## Mouse contralateral motor cortex and ipsilateral striatal fiber tracts after unilateral carotid occlusion, with and without astrocyte-driven IL-6 (1 to 176 of 353)

Mice had the left common carotid artery occluded, which models asymptomatic carotid artery disease by causing chronic, modest underperfusion of that hemisphere. Two days later, tamoxifen activated Cre in astrocytes expressing connexin 30 (Cx30-Cre-ERT2), switching on a Cre-dependent FLEX-IL6 allele so that these astrocytes secreted interleukin 6 locally. Control mice carried FLEX-IL6 without Cre and also received tamoxifen. Five days after occlusion, the underperfused striatal fiber tracts (internal capsule and corticospinal tract) and the opposite motor cortex were cut out of frozen sections by laser capture microdissection.

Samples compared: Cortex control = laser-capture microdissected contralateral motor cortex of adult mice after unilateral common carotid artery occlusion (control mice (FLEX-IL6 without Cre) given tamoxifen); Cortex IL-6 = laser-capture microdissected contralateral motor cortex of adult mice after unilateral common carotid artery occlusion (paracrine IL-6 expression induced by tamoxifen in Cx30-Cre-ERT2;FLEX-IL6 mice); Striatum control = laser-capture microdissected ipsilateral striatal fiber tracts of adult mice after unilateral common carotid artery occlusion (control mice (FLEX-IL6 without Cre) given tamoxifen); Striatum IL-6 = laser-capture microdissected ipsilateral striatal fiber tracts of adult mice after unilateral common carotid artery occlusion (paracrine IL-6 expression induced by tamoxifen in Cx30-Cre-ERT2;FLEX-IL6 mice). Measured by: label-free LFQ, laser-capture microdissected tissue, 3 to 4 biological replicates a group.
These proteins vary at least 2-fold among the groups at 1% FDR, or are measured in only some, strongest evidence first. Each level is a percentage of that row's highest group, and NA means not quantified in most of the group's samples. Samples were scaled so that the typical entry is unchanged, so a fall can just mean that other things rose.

| symbol | protein id | protein | Cortex control | Cortex IL-6 | Striatum control | Striatum IL-6 |
| --- | --- | --- | --- | --- | --- | --- |
| App | P12023 | Amyloid-beta precursor protein | 2 | 2 | 67 | 100 |
| Rapgef4 | Q9EQZ6 | Rap guanine nucleotide exchange factor 4 | 3 | 2 | 84 | 100 |
| Ppp1r1b | Q60829 | Protein phosphatase 1 regulatory subunit 1B | 3 | 3 | 82 | 100 |
| Iqsec3 | Q3TES0 | IQ motif and SEC7 domain-containing protein 3 | 4 | 3 | 100 | NA |
| Pde1b | Q01065 | Dual specificity calcium/calmodulin-dependent 3',5'-cyclic nucleotide phosphodiesterase 1B | 2 | 4 | 100 | 64 |
| Ina | P46660 | Alpha-internexin | 10 | 10 | 100 | 82 |
| Ermn | Q5EBJ4 | Ermin | 7 | 7 | 91 | 100 |
| Mobp | Q9D2P8 | Myelin-associated oligodendrocyte basic protein | 6 | 4 | 100 | 92 |
| Cd82 | P40237 | CD82 antigen | 2 | 2 | 100 | 88 |
| Mbp | F6RT34 |  | 7 | 7 | 90 | 100 |
| Rhog | P84096 | Rho-related GTP-binding protein RhoG | 9 | 9 | 100 | 72 |
| Gltp | Q9JL62 | Glycolipid transfer protein | 5 | 6 | 100 | 77 |
| Arpp21 | Q9DCB4 | cAMP-regulated phosphoprotein 21 | 10 | 7 | 81 | 100 |
| Nefh | P19246 | Neurofilament heavy polypeptide | 11 | 10 | 100 | 87 |
| Tppp3 | Q9CRB6 | Tubulin polymerization-promoting protein family member 3 | 9 | 11 | 90 | 100 |
| Nefm | P08553 | Neurofilament medium polypeptide | 12 | 12 | 94 | 100 |
| Nefl | P08551 | Neurofilament light polypeptide | 12 | 13 | 100 | 90 |
| Cnp | P16330 | 2',3'-cyclic-nucleotide 3'-phosphodiesterase | 11 | 10 | 100 | 89 |
| Asrgl1 | Q8C0M9 | Isoaspartyl peptidase/L-asparaginase | 14 | 13 | 86 | 100 |
| Pcp4l1 | Q6W8Q3 | Purkinje cell protein 4-like protein 1 | 8 | 7 | 66 | 100 |
| Enpp6 | Q8BGN3 | Glycerophosphocholine cholinephosphodiesterase ENPP6 | 8 | 8 | 97 | 100 |
| Sirt2 | A0A140LHL5 | NAD-dependent protein deacetylase | 15 | 13 | 100 | 79 |
| Calb2 | Q08331 | Calretinin | 8 | 9 | 83 | 100 |
| Crym | O54983 | Ketimine reductase mu-crystallin | 11 | 13 | 100 | 90 |
| Fah | P35505 | Fumarylacetoacetase | 11 | 11 | 100 | 72 |
| Gng7 | Q61016 | Guanine nucleotide-binding protein G(I)/G(S)/G(O) subunit gamma-7 | 9 | 6 | 100 | 75 |
| Akap5 | D3YVF0 | A-kinase anchor protein 5 | 15 | 20 | 69 | 100 |
| Bcas1 | Q80YN3 | Breast carcinoma-amplified sequence 1 homolog | 11 | 9 | 100 | 77 |
| Plp1 | P60202 | Myelin proteolipid protein | 9 | 8 | 97 | 100 |
| Gnal | Q8CGK7 | Guanine nucleotide-binding protein G(olf) subunit alpha | NA | 5 | 53 | 100 |
| Mog | Q61885 | Myelin-oligodendrocyte glycoprotein | 11 | 11 | 86 | 100 |
| Hnrnpul2 | Q00PI9 | Heterogeneous nuclear ribonucleoprotein U-like protein 2 | 95 | 100 | NA | 12 |
| Pcp4 | P63054 | Calmodulin regulator protein PCP4 | 15 | 24 | 92 | 100 |
| Mag | P20917 | Myelin-associated glycoprotein | 14 | 11 | 100 | 57 |
| Phgdh | Q61753 | D-3-phosphoglycerate dehydrogenase | 20 | 17 | 100 | 97 |
| Cd9 | P40240 | CD9 antigen | 8 | 9 | 100 | 71 |
| Gsn | P13020 | Gelsolin | 19 | 14 | 100 | 84 |
| Slc44a1 | Q6X893 | Choline transporter-like protein 1 | 11 | 13 | 100 | 100 |
| Vat1l | Q80TB8 | Synaptic vesicle membrane protein VAT-1 homolog-like | 14 | 17 | 86 | 100 |
| Ndrg1 | Q62433 | Protein NDRG1 | 13 | 7 | 100 | 65 |
| Vat1 | Q62465 | Synaptic vesicle membrane protein VAT-1 homolog | 17 | 17 | 100 | 83 |
| Opalin | Q7M750 | Opalin | 14 | 10 | 96 | 100 |
| Syngap1 | F6SEU4 | Ras/Rap GTPase-activating protein SynGAP | 98 | 100 | 22 | 24 |
| Actn4 | P57780 | Alpha-actinin-4 | 96 | 100 | 27 | 20 |
| Lmna | P48678 | Prelamin-A/C | 99 | 100 | 11 | 17 |
| Qdpr | Q8BVI4 | Dihydropteridine reductase | 24 | 23 | 100 | 88 |
| Bsn | O88737 | Protein bassoon | 92 | 100 | 17 | 22 |
| Atp6v1g1 | Q9CR51 | V-type proton ATPase subunit G 1 | 17 | 14 | NA | 100 |
| Dpysl5 | Q9EQF6 | Dihydropyrimidinase-related protein 5 | 24 | 19 | 100 | 92 |
| Aspa | Q8R3P0 | Aspartoacylase | 14 | 14 | 100 | 80 |
| Pclo | Q9QYX7 | Protein piccolo | 100 | 94 | 19 | 19 |
| Carhsp1 | Q9CR86 | Calcium-regulated heat stable protein 1 | 15 | 8 | 100 | 95 |
| Ca2 | P00920 | Carbonic anhydrase 2 | 24 | 26 | 97 | 100 |
| Cryab | P23927 | Alpha-crystallin B chain | 20 | 13 | 100 | 98 |
| Rap1b | Q99JI6 | Ras-related protein Rap-1b | 24 | 25 | 100 | 89 |
| Rps3 | P62908 | Small ribosomal subunit protein uS3 | 100 | 94 | 28 | 23 |
| Slc12a5 | Q91V14 | Solute carrier family 12 member 5 | 100 | 100 | 21 | 16 |
| Gpd2 | Q64521 | Glycerol-3-phosphate dehydrogenase, mitochondrial | 100 | 99 | 39 | 25 |
| Gria2 | P23819 | Glutamate receptor 2 | 81 | 100 | 16 | 16 |
| Hmgn2 | P09602 | Non-histone chromosomal protein HMG-17 | 19 | 6 | 100 | 44 |
| Ddx39b | Q9Z1N5 | Spliceosome RNA helicase Ddx39b | 100 | 94 | 24 | 21 |
| Wdr7 | Q920I9 | WD repeat-containing protein 7 | 100 | 88 | 21 | 25 |
| Matr3 | Q8K310 | Matrin-3 | 92 | 100 | 16 | 42 |
| Tmsb15b1 | A2AF33 | Thymosin beta | 16 | 17 | 49 | 100 |
| Rplp0 | P14869 | Large ribosomal subunit protein uL10 | 84 | 100 | 26 | 24 |
| Aifm1 | Q9Z0X1 | Apoptosis-inducing factor 1, mitochondrial | 92 | 100 | 23 | 27 |
| Calb1 | P12658 | Calbindin | 29 | 31 | 92 | 100 |
| Tpd52 | Q62393 | Tumor protein D52 | 23 | 23 | 87 | 100 |
| H1-2 | P15864 | Histone H1.2 | 29 | 26 | 83 | 100 |
| Pnpo | Q91XF0 | Pyridoxine-5'-phosphate oxidase | 27 | 24 | 97 | 100 |
| Shank1 | D3YZU1 | SH3 and multiple ankyrin repeat domains protein 1 | 14 | 14 | 100 | 70 |
| Pvalb | P32848 | Parvalbumin alpha | 100 | 97 | 22 | 20 |
| Srcin1 | Q9QWI6 | SRC kinase signaling inhibitor 1 | 100 | 96 | 35 | 30 |
| Uba52/Rps27a/Ubb/… | P62984 | Ubiquitin-ribosomal protein eL40 fusion protein | 32 | 32 | 80 | 100 |
| Map2 | P20357 | Microtubule-associated protein 2 | 96 | 100 | 34 | 44 |
| Aldh1a1 | P24549 | Aldehyde dehydrogenase 1A1 | 16 | 17 | 71 | 100 |
| Acsl6 | Q91WC3 | Long-chain-fatty-acid--CoA ligase 6 | 100 | 99 | 20 | NA |
| Clic4 | Q9QYB1 | Chloride intracellular channel protein 4 | 30 | 20 | 100 | 67 |
| Epdr1 | Q99M71 | Mammalian ependymin-related protein 1 | 98 | 100 | 23 | 22 |
| Rdx | P26043 | Radixin | 21 | 24 | 83 | 100 |
| Tpp2 | Q64514 | Tripeptidyl-peptidase 2 | 94 | 100 | NA | 20 |
| Gap43 | P06837 | Neuromodulin | 31 | 28 | 100 | 81 |
| Pak2 | Q8CIN4 | Serine/threonine-protein kinase PAK 2 | 26 | 22 | 100 | 72 |
| Ptbp2 | Q91Z31 | Polypyrimidine tract-binding protein 2 | 79 | 100 | NA | 18 |
| Ddx3x/D1Pas1 | Q62167 | ATP-dependent RNA helicase DDX3X | 88 | 100 | 28 | 30 |
| Dbn1 | Q9QXS6 | Drebrin | 100 | 95 | 37 | 32 |
| Sod1 | P08228 | Superoxide dismutase [Cu-Zn] | 35 | 33 | 84 | 100 |
| Ptma | P26350 | Prothymosin alpha | 20 | 21 | 100 | 69 |
| Psat1 | Q99K85 | Phosphoserine aminotransferase | 28 | 29 | 100 | 75 |
| Psd3 | Q2PFD7 | PH and SEC7 domain-containing protein 3 | 95 | 100 | 35 | 32 |
| Dmxl2 | Q8BPN8 | DmX-like protein 2 | 100 | 96 | 27 | 30 |
| Sptbn2 | Q68FG2 | Spectrin beta chain | 97 | 100 | 23 | 38 |
| Rps27 | Q6ZWU9 | Small ribosomal subunit protein eS27 | 100 | 94 | 23 | NA |
| Cd81 | P35762 | CD81 antigen | 19 | 16 | 100 | 83 |
| Iqsec1 | Q8R0S2 | IQ motif and SEC7 domain-containing protein 1 | 100 | 98 | 32 | 37 |
| Rpl7 | P14148 | Large ribosomal subunit protein uL30 | 98 | 100 | 44 | 29 |
| Tppp | Q7TQD2 | Tubulin polymerization-promoting protein | 36 | 37 | 100 | 85 |
| Map4 | P27546 | Microtubule-associated protein 4 | 30 | 33 | 90 | 100 |
| Dclk1 | Q9JLM8 | Serine/threonine-protein kinase DCLK1 | 100 | 89 | NA | 28 |
| Mapk3 | Q63844 | Mitogen-activated protein kinase 3 | 28 | 28 | 92 | 100 |
| Gls | D3Z7P3 | Glutaminase kidney isoform, mitochondrial | 84 | 100 | 33 | 32 |
| Ogdhl | E9Q7L0 | 2-oxoglutarate dehydrogenase-like, mitochondrial | 97 | 100 | 28 | 25 |
| Pc | Q05920 | Pyruvate carboxylase, mitochondrial | 100 | 94 | 31 | 33 |
| Cadps | Q80TJ1 | Calcium-dependent secretion activator 1 | 100 | 99 | 31 | 35 |
| Slc4a4 | O88343 | Electrogenic sodium bicarbonate cotransporter 1 | 75 | 100 | NA | 21 |
| Isyna1 | Q9JHU9 | Inositol-3-phosphate synthase 1 | 27 | 28 | 53 | 100 |
| Myef2 | Q8C854 | Myelin expression factor 2 | 96 | 100 | 30 | 39 |
| Gstp1/Gstp2 | P19157 | Glutathione S-transferase P 1 | 33 | 33 | 100 | 81 |
| Hnrnpab | Q99020 | Heterogeneous nuclear ribonucleoprotein A/B | 30 | 41 | 70 | 100 |
| Ppp1r2 | Q9DCL8 | Protein phosphatase inhibitor 2 | 29 | 27 | 86 | 100 |
| Ass1 | P16460 | Argininosuccinate synthase | 25 | 21 | 100 | 83 |
| H1-4 | P43274 | Histone H1.4 | 32 | 31 | 95 | 100 |
| Slc12a2 | P55012 | Solute carrier family 12 member 2 | 26 | 21 | NA | 100 |
| Dgkb | Q6NS52 | Diacylglycerol kinase beta | 20 | 20 | 100 | 81 |
| Ddb1 | Q3U1J4 | DNA damage-binding protein 1 | 93 | 100 | 38 | 29 |
| Rps2 | P25444 | Small ribosomal subunit protein uS5 | 100 | 100 | 29 | 62 |
| Pdxk | Q8K183 | Pyridoxal kinase | 37 | 40 | 85 | 100 |
| Ahcyl1 | Q80SW1 | S-adenosylhomocysteine hydrolase-like protein 1 | 99 | 100 | 35 | 37 |
| Ndufv1 | Q91YT0 | NADH dehydrogenase [ubiquinone] flavoprotein 1, mitochondrial | 93 | 100 | 35 | 33 |
| Cbr3 | Q8K354 | Carbonyl reductase [NADPH] 3 | 29 | 24 | 73 | 100 |
| Fhl1 | P97447 | Four and a half LIM domains protein 1 | 34 | 27 | 100 | NA |
| Actn2 | Q9JI91 | Alpha-actinin-2 | 25 | 22 | 94 | 100 |
| Vcan | Q62059 | Versican core protein | 36 | 36 | 98 | 100 |
| Mpc2 | Q9D023 | Mitochondrial pyruvate carrier 2 | 92 | 100 | 25 | 27 |
| Tomm70 | Q9CZW5 | Mitochondrial import receptor subunit TOM70 | 41 | 36 | 96 | 100 |
| Kcnab2 | P62482 | Voltage-gated potassium channel subunit beta-2 | 81 | 100 | 48 | 30 |
| Sik3 | Q6P4S6 | Serine/threonine-protein kinase SIK3 | 25 | 27 | 100 | NA |
| Ap3b2 | Q9JME5 | AP-3 complex subunit beta-2 | 100 | 95 | 30 | 39 |
| Penk | P22005 | Proenkephalin-A | NA | NA | 33 | 100 |
| Eef1g | Q9D8N0 | Elongation factor 1-gamma | 87 | 100 | 50 | 35 |
| Csrp1 | P97315 | Cysteine and glycine-rich protein 1 | 37 | 31 | 79 | 100 |
| Ssb | P32067 | Lupus La protein homolog | 92 | 100 | 26 | 42 |
| Cacna2d1 | O08532 | Voltage-dependent calcium channel subunit alpha-2/delta-1 | 100 | 90 | 40 | 31 |
| Idh3g | P70404 | Isocitrate dehydrogenase [NAD] subunit gamma 1, mitochondrial | 100 | 96 | 34 | 30 |
| Ap3d1 | O54774 | AP-3 complex subunit delta-1 | 97 | 100 | 49 | 32 |
| Gclc | P97494 | Glutamate--cysteine ligase catalytic subunit | 33 | 38 | 100 | 99 |
| Rph3a | P47708 | Rabphilin-3A | 86 | 100 | 33 | 41 |
| Dbi | P31786 | Acyl-CoA-binding protein | 27 | 30 | 100 | 73 |
| Ppme1 | Q8BVQ5 | Protein phosphatase methylesterase 1 | 100 | 93 | 50 | 26 |
| Tjp2 | Q9Z0U1 | Tight junction protein 2 | 22 | NA | 100 | 89 |
| Pip5k1c | O70161 | Phosphatidylinositol 4-phosphate 5-kinase type-1 gamma | 96 | 100 | 30 | 44 |
| Rpl35a | O55142 | Large ribosomal subunit protein eL33 | 100 | 88 | 52 | 25 |
| Dhx9 | O70133 | ATP-dependent RNA helicase A | 89 | 100 | 38 | 27 |
| Ppp1r7 | Q3UM45 | Protein phosphatase 1 regulatory subunit 7 | 32 | 35 | 85 | 100 |
| Fkbp1a | P26883 | Peptidyl-prolyl cis-trans isomerase FKBP1A | 43 | 46 | 100 | 100 |
| Sccpdh | Q8R127 | Saccharopine dehydrogenase-like oxidoreductase | 23 | 28 | 100 | 57 |
| Rack1 | P68040 | Small ribosomal subunit protein RACK1 | 95 | 100 | 41 | 32 |
| Auh | Q9JLZ3 | Methylglutaconyl-CoA hydratase, mitochondrial | 93 | 100 | 47 | 27 |
| Celf2 | Q9Z0H4 | CUGBP Elav-like family member 2 | 100 | 89 | 34 | 49 |
| Coro2b | Q8BH44 | Coronin-2B | 100 | 91 | 52 | 31 |
| Camk2g | Q923T9 | Calcium/calmodulin-dependent protein kinase type II subunit gamma | 100 | 97 | 40 | 42 |
| Psmd11 | Q8BG32 | 26S proteasome non-ATPase regulatory subunit 11 | 91 | 100 | 37 | 39 |
| Msn | P26041 | Moesin | 25 | 28 | 100 | 30 |
| Sec22b | O08547 | Vesicle-trafficking protein SEC22b | 100 | 95 | 52 | 32 |
| Nrcam | Q810U4 | Neuronal cell adhesion molecule | 95 | 100 | 31 | 46 |
| Eif4a2 | P10630 | Eukaryotic initiation factor 4A-II | 86 | 100 | 41 | 32 |
| Rap1a | P62835 | Ras-related protein Rap-1A | 28 | 37 | 69 | 100 |
| Anks1b | Q8BIZ1 | Ankyrin repeat and sterile alpha motif domain-containing protein 1B | 95 | 100 | 43 | 31 |
| Rps11 | P62281 | Small ribosomal subunit protein uS17 | 90 | 100 | 32 | 31 |
| Homer1 | Q9Z2Y3 | Homer protein homolog 1 | 100 | 98 | 42 | 51 |
| Igsf8 | Q8R366 | Immunoglobulin superfamily member 8 | 44 | 39 | 100 | 100 |
| Usp14 | Q9JMA1 | Ubiquitin carboxyl-terminal hydrolase 14 | 100 | 86 | 37 | 43 |
| Pip4k2a | O70172 | Phosphatidylinositol 5-phosphate 4-kinase type-2 alpha | 34 | 36 | 89 | 100 |
| Dpysl2 | O08553 | Dihydropyrimidinase-related protein 2 | 48 | 46 | 100 | 89 |
| Pi4ka | E9Q3L2 | Phosphatidylinositol 4-kinase alpha | 100 | 88 | 21 | 42 |
| U2af2 | P26369 | Splicing factor U2AF 65 kDa subunit | 79 | 100 | 27 | 42 |
| Rpl4 | Q9D8E6 | Large ribosomal subunit protein uL4 | 100 | 93 | 46 | 42 |
| Slc25a22 | Q9D6M3 | Mitochondrial glutamate carrier 1 | 100 | 84 | 34 | 34 |
| Ociad2 | Q9D8W7 | OCIA domain-containing protein 2 | 94 | 100 | 32 | 40 |
| Ewsr1 | Q61545 | RNA-binding protein EWS | 100 | 73 | 35 | 36 |
| Rras2 | P62071 | Ras-related protein R-Ras2 | 28 | 31 | 100 | NA |
| Aldoa | P05064 | Fructose-bisphosphate aldolase A | 51 | 49 | 100 | 82 |
| H1-0 | P10922 | Histone H1.0 | 44 | 32 | 95 | 100 |
| Tubb4a | Q9D6F9 | Tubulin beta-4A chain | 50 | 47 | 100 | 100 |
| H2bc7/H2bc12/Hist1h2bp/… | P10853 | Histone H2B type 1-F/J/L | 47 | 40 | 91 | 100 |
| Rala | P63321 | Ras-related protein Ral-A | 44 | 43 | 100 | 71 |

The striatal fiber-tract samples are highest in myelin proteins such as Mbp, Plp1, Mog, Mobp, Ermn and Cnp, as expected for white-matter bundles running through the striatum. They are also highest in markers of striatal medium spiny neurons, including DARPP-32 (Ppp1r1b), Pde1b, Gnal, Gng7, Rapgef4 and Arpp21, so the dissected tracts evidently include surrounding striatal gray matter. Pyruvate carboxylase, Ppme1 and calcineurin Ppp3cb are higher in the motor cortex. The striatal samples yielded fewer proteins than the cortical ones, so a low-abundance protein that is not detected in striatum may simply have fallen below detection, and the differences between IL-6 and control mice within each region are small compared with those between regions.